**Peptide levels in Rhodosporidium toruloides strains carrying an IPP-bypass isoprenol pathway, compared across strain backgrounds and culture day (1 to 75 of 150)**

Rhodosporidium toruloides IFO0880 strains were engineered to make isoprenol through the IPP-bypass route. In this route, yeast mevalonate kinase (ERG12) phosphorylates mevalonate, a mutant mevalonate pyrophosphate decarboxylase converts it to isopentenyl monophosphate, and E. coli alkaline phosphatase (PhoA) was intended to remove the last phosphate to release isoprenol. The study concluded, however, that the isoprenol appears to come largely, if not entirely, from promiscuous activity of the mutant decarboxylase, since none of the phosphatases tested greatly increased production. The pathway was integrated at random sites into four backgrounds: wild type; dCK, lacking a putative choline kinase; MVA002, which carries S. cerevisiae HMG-CoA synthase (ERG13) and HMG-CoA reductase to raise mevalonate supply; and MVA003, which is MVA002 with the same choline kinase knockout. Cells grew in glucose–xylose medium and were sampled after 6 days, and wild-type transformants also after 12 days; each replicate is a separate transformant colony.

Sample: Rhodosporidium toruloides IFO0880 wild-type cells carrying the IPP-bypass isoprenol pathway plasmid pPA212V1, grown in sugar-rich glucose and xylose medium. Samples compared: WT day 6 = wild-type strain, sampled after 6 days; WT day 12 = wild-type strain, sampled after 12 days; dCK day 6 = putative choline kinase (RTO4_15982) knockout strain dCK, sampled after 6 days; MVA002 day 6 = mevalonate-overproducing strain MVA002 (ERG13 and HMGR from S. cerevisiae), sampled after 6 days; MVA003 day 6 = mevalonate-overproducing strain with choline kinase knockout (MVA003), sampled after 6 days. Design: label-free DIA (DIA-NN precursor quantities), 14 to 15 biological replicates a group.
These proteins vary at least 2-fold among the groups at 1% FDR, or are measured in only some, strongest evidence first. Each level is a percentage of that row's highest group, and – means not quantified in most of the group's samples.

ERG13 (Hydroxymethylglutaryl-CoA synthase) from Saccharomyces cerevisiae: WT day 6 = <1, WT day 12 = <1, dCK day 6 = <1, MVA002 day 6 = 100, MVA003 day 6 = 96; FGENESH: predicted gene_6.194 (BY PROTMAP: gi|472585210|gb|EMS22776.1| taurine dioxygenase [Rhodosporidium toruloides NP11] gi|647400023|emb|CDR45108.1| RHTO0S10e05094g1_1 [Rhodosporidium toruloides]): WT day 6 = 15, WT day 12 = 100, dCK day 6 = 9, MVA002 day 6 = 7, MVA003 day 6 = <1; FGENESH: predicted gene_12.14 (BY PROTMAP: gi|472587460|gb|EMS24956.1| ABC transporter [Rhodosporidium toruloides NP11] gi|647398508|emb|CDR42524.1| RHTO0S07e00430g1_1 [Rhodosporidium toruloides]): WT day 6 = 17, WT day 12 = 100, dCK day 6 = 16, MVA002 day 6 = 3, MVA003 day 6 = –; FGENESH: predicted gene_6.266 (BY PROTMAP: gi|472581262|gb|EMS19006.1| MFS polyamine transporter [Rhodosporidium toruloides NP11] gi|647399937|emb|CDR44922.1| RHTO0S10e03290g1_1 [Rhodosporidium toruloides]): WT day 6 = 100, WT day 12 = 39, dCK day 6 = 81, MVA002 day 6 = 38, MVA003 day 6 = 6; FGENESH: predicted gene_1.739 (BY PROTMAP: gi|647394951|emb|CDR36187.1| RHTO0S01e16160g1_1 [Rhodosporidium toruloides]): WT day 6 = 99, WT day 12 = 87, dCK day 6 = 100, MVA002 day 6 = 60, MVA003 day 6 = 6; FGENESH: predicted gene_1.649 (BY PROTMAP: gi|472588369|gb|EMS25841.1| protein Rds1 [Rhodosporidium toruloides NP11] gi|647396160|emb|CDR38183.1| RHTO0S03e05292g1_1 [Rhodosporidium toruloides]): WT day 6 = 4, WT day 12 = 9, dCK day 6 = 4, MVA002 day 6 = 8, MVA003 day 6 = 100; phoA (Alkaline phosphatase) from Escherichia coli: WT day 6 = 3, WT day 12 = 4, dCK day 6 = 4, MVA002 day 6 = 24, MVA003 day 6 = 100; FGENESH: predicted gene_1.610 (BY PROTMAP: gi|472588411|gb|EMS25883.1| phosphatidylserine decarboxylase [Rhodosporidium toruloides NP11] gi|647396202|emb|CDR38226.1| RHTO0S03e06260g1_1 [Rhodosporidium toruloides]): WT day 6 = –, WT day 12 = 82, dCK day 6 = 8, MVA002 day 6 = 10, MVA003 day 6 = 100; FGENESH: predicted gene_14.37 (Cullin-1): WT day 6 = 15, WT day 12 = 6, dCK day 6 = 13, MVA002 day 6 = 27, MVA003 day 6 = 100; FGENESH: predicted gene_10.89 (BY PROTMAP: gi|472584164|gb|EMS21770.1| NAD(P)-binding protein [Rhodosporidium toruloides NP11] gi|647394512|emb|CDR35742.1| RHTO0S01e06106g1_1 [Rhodosporidium toruloides]): WT day 6 = 16, WT day 12 = 48, dCK day 6 = 18, MVA002 day 6 = 25, MVA003 day 6 = 100; FGENESH: predicted gene_8.501 (BY PROTMAP: gi|472580675|gb|EMS18459.1| protein Mpv17 [Rhodosporidium toruloides NP11] gi|647397161|emb|CDR39980.1| RHTO0S04e12794g1_1 [Rhodosporidium toruloides]): WT day 6 = 17, WT day 12 = 16, dCK day 6 = 12, MVA002 day 6 = 14, MVA003 day 6 = 100; FGENESH: predicted gene_7.189 (BY PROTMAP: gi|751835684|emb|CEL54483.1| catalase [Rhizoctonia solani AG-1 IB]): WT day 6 = 5, WT day 12 = 6, dCK day 6 = 6, MVA002 day 6 = 16, MVA003 day 6 = 100; FGENESH: predicted gene_8.448 (BY PROTMAP: gi|647397094|emb|CDR39862.1| RHTO0S04e11056g1_1 [Rhodosporidium toruloides]): WT day 6 = 23, WT day 12 = 40, dCK day 6 = 26, MVA002 day 6 = 25, MVA003 day 6 = 100; FGENESH: predicted gene_8.208 (BY PROTMAP: gi|472581329|gb|EMS19068.1| dimethylaniline monooxygenase (N-oxide forming) [Rhodosporidium toruloides NP11] gi|647395486|emb|CDR36933.1| RHTO0S02e08724g1_1 [Rhodosporidium toruloides]): WT day 6 = 41, WT day 12 = 100, dCK day 6 = 49, MVA002 day 6 = 47, MVA003 day 6 = 19; FGENESH: predicted gene_1.59 (BY PROTMAP: gi|472580701|gb|EMS18479.1| maleylacetoacetate isomerase [Rhodosporidium toruloides NP11] gi|647402927|emb|CDR49115.1| RHTO0S23e00936g1_1 [Rhodosporidium toruloides]): WT day 6 = 8, WT day 12 = 100, dCK day 6 = 7, MVA002 day 6 = 5, MVA003 day 6 = 7; FGENESH: predicted gene_2.485 (BY PROTMAP: gi|647394630|emb|CDR35863.1| RHTO0S01e08878g1_1 [Rhodosporidium toruloides]): WT day 6 = 52, WT day 12 = 100, dCK day 6 = 56, MVA002 day 6 = 32, MVA003 day 6 = 14; FGENESH: predicted gene_2.388 (BY PROTMAP: gi|472587069|gb|EMS24568.1| quinone oxidoreductase [Rhodosporidium toruloides NP11] gi|647394745|emb|CDR35979.1| RHTO0S01e11452g1_1 [Rhodosporidium toruloides]): WT day 6 = 75, WT day 12 = 100, dCK day 6 = 66, MVA002 day 6 = 50, MVA003 day 6 = 14; FGENESH: predicted gene_6.206 (BY PROTMAP: gi|472585221|gb|EMS22787.1| mitochondrial carrier protein [Rhodosporidium toruloides NP11] gi|647400010|emb|CDR45076.1| RHTO0S10e04852g1_1 [Rhodosporidium toruloides]): WT day 6 = –, WT day 12 = 15, dCK day 6 = 19, MVA002 day 6 = –, MVA003 day 6 = 100; FGENESH: predicted gene_7.284 (BY PROTMAP: gi|472587808|gb|EMS25304.1| indole-3-acetaldehyde reductase (NADPH) [Rhodosporidium toruloides NP11] gi|647398869|emb|CDR43119.1| RHTO0S07e08504g1_1 [Rhodosporidium toruloides]): WT day 6 = 30, WT day 12 = 100, dCK day 6 = 23, MVA002 day 6 = 26, MVA003 day 6 = 27; FGENESH: predicted gene_9.19 (BY PROTMAP: gi|472581008|gb|EMS18769.1| iron complex transport system ATP-binding protein [Rhodosporidium toruloides NP11]): WT day 6 = 66, WT day 12 = 100, dCK day 6 = 71, MVA002 day 6 = 47, MVA003 day 6 = 20; FGENESH: predicted gene_8.479 (BY PROTMAP: gi|472580647|gb|EMS18431.1| aryl-alcohol dehydrogenase [Rhodosporidium toruloides NP11] gi|647397134|emb|CDR39928.1| RHTO0S04e12156g1_1 [Rhodosporidium toruloides]): WT day 6 = 15, WT day 12 = 13, dCK day 6 = 21, MVA002 day 6 = 14, MVA003 day 6 = 100; FGENESH: predicted gene_8.495 (BY PROTMAP: gi|814539376|emb|CEQ43228.1| SPOSA6832_05138, partial [Sporidiobolus salmonicolor]): WT day 6 = 61, WT day 12 = 12, dCK day 6 = 55, MVA002 day 6 = 49, MVA003 day 6 = 100; FGENESH: predicted gene_16.158 (BY PROTMAP: gi|342320325|gb|EGU12266.1| Proteophosphoglycan ppg4 [Rhodotorula glutinis ATCC 204091]): WT day 6 = 57, WT day 12 = 100, dCK day 6 = 58, MVA002 day 6 = 49, MVA003 day 6 = 27; FGENESH: predicted gene_3.202 (BY PROTMAP: gi|472583957|gb|EMS21573.1| zinc-binding alcohol dehydrogenase [Rhodosporidium toruloides NP11] gi|647400403|emb|CDR45819.1| RHTO0S11e05226g1_1 [Rhodosporidium toruloides]): WT day 6 = 25, WT day 12 = 18, dCK day 6 = 18, MVA002 day 6 = 40, MVA003 day 6 = 100; FGENESH: predicted gene_6.229 (BY PROTMAP: gi|472585245|gb|EMS22811.1| putative membrane permease [Rhodosporidium toruloides NP11] gi|647399985|emb|CDR45030.1| RHTO0S10e04302g1_1 [Rhodosporidium toruloides]): WT day 6 = 97, WT day 12 = 89, dCK day 6 = 100, MVA002 day 6 = 72, MVA003 day 6 = 32; FGENESH: predicted gene_8.390 (BY PROTMAP: gi|472584391|gb|EMS21985.1| stomatin family protein [Rhodosporidium toruloides NP11] gi|647395272|emb|CDR36562.1| RHTO0S02e03818g1_1 [Rhodosporidium toruloides]): WT day 6 = 81, WT day 12 = 100, dCK day 6 = 80, MVA002 day 6 = 58, MVA003 day 6 = 36; FGENESH: predicted gene_1.293 (BY PROTMAP: gi|472583566|gb|EMS21199.1| NADH dehydrogenase (Ubiquinone) Fe-S protein 7 [Rhodosporidium toruloides NP11] gi|647396927|emb|CDR39636.1| RHTO0S04e07316g1_1 [Rhodosporidium toruloides]): WT day 6 = 48, WT day 12 = 33, dCK day 6 = 55, MVA002 day 6 = 58, MVA003 day 6 = 100; FGENESH: predicted gene_1.86 (BY PROTMAP: gi|647395612|emb|CDR37169.1| RHTO0S02e11540g1_1 [Rhodosporidium toruloides]): WT day 6 = 100, WT day 12 = 63, dCK day 6 = 91, MVA002 day 6 = 84, MVA003 day 6 = 23.
FGENESH: predicted gene_8.463 (BY PROTMAP: gi|342319419|gb|EGU11368.1| Prephenate dehydrogenase [Rhodotorula glutinis ATCC 204091]): WT day 6 = 48, WT day 12 = 21, dCK day 6 = 16, MVA002 day 6 = 23, MVA003 day 6 = 100; FGENESH: predicted gene_9.173 (RHTO0S04e04522g1_1): WT day 6 = 45, WT day 12 = 17, dCK day 6 = 63, MVA002 day 6 = 50, MVA003 day 6 = 100; FGENESH: predicted gene_5.402 (BY PROTMAP: gi|472582552|gb|EMS20230.1| fungal protein [Rhodosporidium toruloides NP11] gi|647399128|emb|CDR43614.1| RHTO0S08e03510g1_1 [Rhodosporidium toruloides]): WT day 6 = 35, WT day 12 = 24, dCK day 6 = 21, MVA002 day 6 = 11, MVA003 day 6 = 100; FGENESH: predicted gene_8.484 (BY PROTMAP: gi|472580654|gb|EMS18438.1| Chromo domain containing protein [Rhodosporidium toruloides NP11] gi|647397141|emb|CDR39941.1| RHTO0S04e12310g1_1 [Rhodosporidium toruloides]): WT day 6 = 51, WT day 12 = 19, dCK day 6 = 49, MVA002 day 6 = 44, MVA003 day 6 = 100; FGENESH: predicted gene_17.91 (BY PROTMAP: gi|472588621|gb|EMS26093.1| 7alpha-cephem-methoxylase P8 chain related protein [Rhodosporidium toruloides NP11] gi|647396410|emb|CDR38581.1| RHTO0S03e11012g1_1 [Rhodosporidium toruloides]): WT day 6 = 38, WT day 12 = 100, dCK day 6 = 36, MVA002 day 6 = 36, MVA003 day 6 = 46; FGENESH: predicted gene_11.234 (BY PROTMAP: gi|472585389|gb|EMS22943.1| saccharopepsin [Rhodosporidium toruloides NP11] gi|647399500|emb|CDR44328.1| RHTO0S09e02674g1_1 [Rhodosporidium toruloides]): WT day 6 = 74, WT day 12 = 100, dCK day 6 = 73, MVA002 day 6 = 55, MVA003 day 6 = 38; FGENESH: predicted gene_8.461 (BY PROTMAP: gi|342319417|gb|EGU11366.1| tRNA guanine-N7-methyltransferase subunit TRM82 [Rhodotorula glutinis ATCC 204091]): WT day 6 = 29, WT day 12 = 40, dCK day 6 = 37, MVA002 day 6 = 32, MVA003 day 6 = 100; FGENESH: predicted gene_11.263 (BY PROTMAP: gi|634351253|gb|KDE06449.1| gluconate 5-dehydrogenase [Microbotryum violaceum p1A1 Lamole]): WT day 6 = 17, WT day 12 = 24, dCK day 6 = 29, MVA002 day 6 = 40, MVA003 day 6 = 100; FGENESH: predicted gene_1.640 (BY PROTMAP: gi|472588379|gb|EMS25851.1| D-3-phosphoglycerate dehydrogenase [Rhodosporidium toruloides NP11] gi|647396169|emb|CDR38192.1| RHTO0S03e05512g1_1 [Rhodosporidium toruloides]): WT day 6 = 49, WT day 12 = 100, dCK day 6 = 47, MVA002 day 6 = 45, MVA003 day 6 = 67; FGENESH: predicted gene_6.209 (BY PROTMAP: gi|472585224|gb|EMS22790.1| START-like domain protein [Rhodosporidium toruloides NP11] gi|647400007|emb|CDR45070.1| RHTO0S10e04786g1_1 [Rhodosporidium toruloides]): WT day 6 = 100, WT day 12 = 76, dCK day 6 = 98, MVA002 day 6 = 95, MVA003 day 6 = 30; FGENESH: predicted gene_2.333 (BY PROTMAP: gi|472587007|gb|EMS24506.1| alcohol dehydrogenase [Rhodosporidium toruloides NP11] gi|647394808|emb|CDR36042.1| RHTO0S01e12904g1_1 [Rhodosporidium toruloides]): WT day 6 = 27, WT day 12 = 17, dCK day 6 = 29, MVA002 day 6 = 33, MVA003 day 6 = 100; FGENESH: predicted gene_11.224 (BY PROTMAP: gi|472585379|gb|EMS22933.1| heat shock protein/chaperonin [Rhodosporidium toruloides NP11] gi|647399511|emb|CDR44349.1| RHTO0S09e02938g1_1 [Rhodosporidium toruloides]): WT day 6 = 100, WT day 12 = 80, dCK day 6 = 92, MVA002 day 6 = 69, MVA003 day 6 = 45; FGENESH: predicted gene_11.6 (BY PROTMAP: gi|472582150|gb|EMS19846.1| Phox-like domain-containing protein [Rhodosporidium toruloides NP11] gi|647399748|emb|CDR44739.1| RHTO0S09e08174g1_1 [Rhodosporidium toruloides]): WT day 6 = 75, WT day 12 = 100, dCK day 6 = 71, MVA002 day 6 = 65, MVA003 day 6 = 36; FGENESH: predicted gene_7.134 (BY PROTMAP: gi|472587647|gb|EMS25143.1| homoserine o-acetyltransferase [Rhodosporidium toruloides NP11] gi|647398703|emb|CDR42866.1| RHTO0S07e04918g1_1 [Rhodosporidium toruloides]): WT day 6 = 17, WT day 12 = 100, dCK day 6 = 14, MVA002 day 6 = 13, MVA003 day 6 = 18; FGENESH: predicted gene_4.54 (BY PROTMAP: gi|472583828|gb|EMS21452.1| monooxygenase [Rhodosporidium toruloides NP11] gi|647402245|emb|CDR48527.1| RHTO0S18e02014g1_1 [Rhodosporidium toruloides]): WT day 6 = 71, WT day 12 = 14, dCK day 6 = 76, MVA002 day 6 = 100, MVA003 day 6 = 24; FGENESH: predicted gene_1.150 (Eukaryotic translation initiation factor 2 subunit alpha): WT day 6 = 26, WT day 12 = 24, dCK day 6 = 25, MVA002 day 6 = 44, MVA003 day 6 = 100; FGENESH: predicted gene_8.453 (BY PROTMAP: gi|342319414|gb|EGU11363.1| Thiamine biosynthetic bifunctional enzyme Thi4 [Rhodotorula glutinis ATCC 204091]): WT day 6 = 26, WT day 12 = 34, dCK day 6 = 39, MVA002 day 6 = 40, MVA003 day 6 = 100; FGENESH: predicted gene_1.712 (BY PROTMAP: gi|472586900|gb|EMS24399.1| cytochrome c oxidase, subunit Vb [Rhodosporidium toruloides NP11] gi|647394922|emb|CDR36157.1| RHTO0S01e15500g1_1 [Rhodosporidium toruloides]): WT day 6 = 98, WT day 12 = 33, dCK day 6 = 79, MVA002 day 6 = 90, MVA003 day 6 = 100; ERG12 (Mevalonate kinase) from Saccharomyces cerevisiae: WT day 6 = 11, WT day 12 = 15, dCK day 6 = 11, MVA002 day 6 = 16, MVA003 day 6 = 100; FGENESH: predicted gene_10.169 (cystathionine gamma-lyase): WT day 6 = –, WT day 12 = 100, dCK day 6 = –, MVA002 day 6 = 17, MVA003 day 6 = –; FGENESH: predicted gene_5.434 (uracil phosphoribosyltransferase): WT day 6 = 72, WT day 12 = 100, dCK day 6 = 71, MVA002 day 6 = 60, MVA003 day 6 = 48; FGENESH: predicted gene_1.416 (BY PROTMAP: gi|647397055|emb|CDR39823.1| RHTO0S04e10198g1_1 [Rhodosporidium toruloides]): WT day 6 = 87, WT day 12 = 100, dCK day 6 = 88, MVA002 day 6 = 64, MVA003 day 6 = 49; FGENESH: predicted gene_12.166 (BY PROTMAP: gi|342321181|gb|EGU13116.1| Proteophosphoglycan ppg4 [Rhodotorula glutinis ATCC 204091]): WT day 6 = 100, WT day 12 = 71, dCK day 6 = 89, MVA002 day 6 = 79, MVA003 day 6 = 17; FGENESH: predicted gene_7.87 (fructose-2,6-bisphosphate 2-phosphatase): WT day 6 = 94, WT day 12 = 83, dCK day 6 = 100, MVA002 day 6 = 85, MVA003 day 6 = 37; FGENESH: predicted gene_8.482 (BY PROTMAP: gi|647397138|emb|CDR39935.1| RHTO0S04e12244g1_1 [Rhodosporidium toruloides]): WT day 6 = 33, WT day 12 = 36, dCK day 6 = 21, MVA002 day 6 = 35, MVA003 day 6 = 100; FGENESH: predicted gene_8.264 (BY PROTMAP: gi|342321546|gb|EGU13479.1| D-amino-acid oxidase [Rhodotorula glutinis ATCC 204091]): WT day 6 = 100, WT day 12 = 92, dCK day 6 = 95, MVA002 day 6 = 73, MVA003 day 6 = 48; FGENESH: predicted gene_12.290 (BY PROTMAP: gi|472586165|gb|EMS23693.1| transcription factor (Snd1/p100) [Rhodosporidium toruloides NP11] gi|647397749|emb|CDR40985.1| RHTO0S05e10352g1_1 [Rhodosporidium toruloides]): WT day 6 = 80, WT day 12 = 48, dCK day 6 = 80, MVA002 day 6 = 90, MVA003 day 6 = 100; FGENESH: predicted gene_5.272 (BY PROTMAP: gi|472582688|gb|EMS20366.1| FMN binding protein [Rhodosporidium toruloides NP11] gi|647398990|emb|CDR43354.1| RHTO0S08e00474g1_1 [Rhodosporidium toruloides]): WT day 6 = 71, WT day 12 = 100, dCK day 6 = 66, MVA002 day 6 = 48, MVA003 day 6 = 45.
FGENESH: predicted gene_4.176 (BY PROTMAP: gi|472583685|gb|EMS21309.1| glutamyl-trna synthetase [Rhodosporidium toruloides NP11] gi|647403271|emb|CDR49413.1| RHTO0S26e01222g1_1 [Rhodosporidium toruloides]): WT day 6 = 24, WT day 12 = 22, dCK day 6 = 24, MVA002 day 6 = 93, MVA003 day 6 = 100; FGENESH: predicted gene_4.52 (Sulfide:quinone oxidoreductase, mitochondrial): WT day 6 = 48, WT day 12 = 100, dCK day 6 = 46, MVA002 day 6 = 67, MVA003 day 6 = 79; FGENESH: predicted gene_3.269 (BY PROTMAP: gi|342319870|gb|EGU11815.1| Proteophosphoglycan ppg4 [Rhodotorula glutinis ATCC 204091]): WT day 6 = 77, WT day 12 = 100, dCK day 6 = 79, MVA002 day 6 = 66, MVA003 day 6 = 34; FGENESH: predicted gene_2.112 (Cysteine synthase 1): WT day 6 = 52, WT day 12 = 100, dCK day 6 = 54, MVA002 day 6 = 62, MVA003 day 6 = 47; FGENESH: predicted gene_2.666 (RHTO0S14e04104g1_1): WT day 6 = 100, WT day 12 = 13, dCK day 6 = 97, MVA002 day 6 = 54, MVA003 day 6 = 85; FGENESH: predicted gene_13.108 (BY PROTMAP: gi|472582752|gb|EMS20423.1| 3-oxoacyl-[acyl-carrier protein] reductase [Rhodosporidium toruloides NP11] gi|647402007|emb|CDR48314.1| RHTO0S17e01002g1_1 [Rhodosporidium toruloides]): WT day 6 = 74, WT day 12 = 100, dCK day 6 = 71, MVA002 day 6 = 52, MVA003 day 6 = 45; FGENESH: predicted gene_2.638 (BY PROTMAP: gi|342321444|gb|EGU13378.1| Cytochrome P450 oxidoreductase [Rhodotorula glutinis ATCC 204091]): WT day 6 = 70, WT day 12 = 100, dCK day 6 = 66, MVA002 day 6 = 74, MVA003 day 6 = 34; FGENESH: predicted gene_2.308 (BY PROTMAP: gi|342321383|gb|EGU13317.1| putative Serine/threonine-protein kinase [Rhodotorula glutinis ATCC 204091]): WT day 6 = 77, WT day 12 = 100, dCK day 6 = 85, MVA002 day 6 = 73, MVA003 day 6 = 48; FGENESH: predicted gene_6.155 (BY PROTMAP: gi|472585171|gb|EMS22737.1| xaa-pro aminopeptidase [Rhodosporidium toruloides NP11] gi|647400063|emb|CDR45168.1| RHTO0S10e05952g1_1 [Rhodosporidium toruloides]): WT day 6 = 89, WT day 12 = 100, dCK day 6 = 96, MVA002 day 6 = 87, MVA003 day 6 = 46; FGENESH: predicted gene_4.210 (BY PROTMAP: gi|647403309|emb|CDR49451.1| RHTO0S26e02058g1_1 [Rhodosporidium toruloides]): WT day 6 = 76, WT day 12 = 42, dCK day 6 = 69, MVA002 day 6 = 100, MVA003 day 6 = 94; FGENESH: predicted gene_2.631 (BY PROTMAP: gi|342321441|gb|EGU13375.1| putative Chloride channel [Rhodotorula glutinis ATCC 204091]): WT day 6 = 29, WT day 12 = 23, dCK day 6 = 26, MVA002 day 6 = 42, MVA003 day 6 = 100; FGENESH: predicted gene_5.395 (BY PROTMAP: gi|342320976|gb|EGU12914.1| Short-chain dehydrogenase [Rhodotorula glutinis ATCC 204091]): WT day 6 = 38, WT day 12 = 25, dCK day 6 = 53, MVA002 day 6 = 62, MVA003 day 6 = 100; FGENESH: predicted gene_1.151 (BY PROTMAP: gi|472586077|gb|EMS23619.1| aspartate aminotransferase [Rhodosporidium toruloides NP11]): WT day 6 = 50, WT day 12 = 100, dCK day 6 = 51, MVA002 day 6 = 59, MVA003 day 6 = 45; FGENESH: predicted gene_2.656 (BY PROTMAP: gi|472587376|gb|EMS24875.1| putative methyltransferase c20orf7 mitochondrial [Rhodosporidium toruloides NP11] gi|647401305|emb|CDR47451.1| RHTO0S14e03840g1_1 [Rhodosporidium toruloides]): WT day 6 = 62, WT day 12 = 100, dCK day 6 = 59, MVA002 day 6 = 48, MVA003 day 6 = 43; FGENESH: predicted gene_8.509 (BY PROTMAP: gi|472580684|gb|EMS18468.1| mitochondrial carrier protein, tricarboxylate/iron carrier [Rhodosporidium toruloides NP11] gi|647397170|emb|CDR39996.1| RHTO0S04e12992g1_1 [Rhodosporidium t...): WT day 6 = 38, WT day 12 = 43, dCK day 6 = 35, MVA002 day 6 = 35, MVA003 day 6 = 100; FGENESH: predicted gene_3.543 (BY PROTMAP: gi|342321713|gb|EGU13645.1| Salivary gland secretion 1 [Rhodotorula glutinis ATCC 204091]): WT day 6 = 78, WT day 12 = 37, dCK day 6 = 77, MVA002 day 6 = 58, MVA003 day 6 = 100; FGENESH: predicted gene_3.203 (BY PROTMAP: gi|472583956|gb|EMS21572.1| DNA ligase [Rhodosporidium toruloides NP11]): WT day 6 = 21, WT day 12 = 32, dCK day 6 = 23, MVA002 day 6 = 25, MVA003 day 6 = 100; FGENESH: predicted gene_1.356 (BY PROTMAP: gi|472583631|gb|EMS21264.1| histone-binding protein [Rhodosporidium toruloides NP11] gi|647396993|emb|CDR39760.1| RHTO0S04e08856g1_1 [Rhodosporidium toruloides]): WT day 6 = 14, WT day 12 = 13, dCK day 6 = 15, MVA002 day 6 = 77, MVA003 day 6 = 100; FGENESH: predicted gene_13.74 (BY PROTMAP: gi|472582786|gb|EMS20457.1| DNA-binding protein [Rhodosporidium toruloides NP11] gi|647402043|emb|CDR48350.1| RHTO0S17e01750g1_1 [Rhodosporidium toruloides]): WT day 6 = 59, WT day 12 = 37, dCK day 6 = 60, MVA002 day 6 = 66, MVA003 day 6 = 100.

Hydroxymethylglutaryl-CoA synthase ERG13 is high in the MVA002 and MVA003 backgrounds and barely measured in wild type and dCK, which fits how these strains were built. The heterologous mevalonate kinase and PhoA both peak in MVA003 colonies, so expression from randomly integrated copies varies between backgrounds. Day-12 wild-type cells show more taurine dioxygenase, maleylacetoacetate isomerase and an ABC transporter, consistent with late-culture remodelling; each background derives from a single engineered isolate, so some differences may reflect that isolate.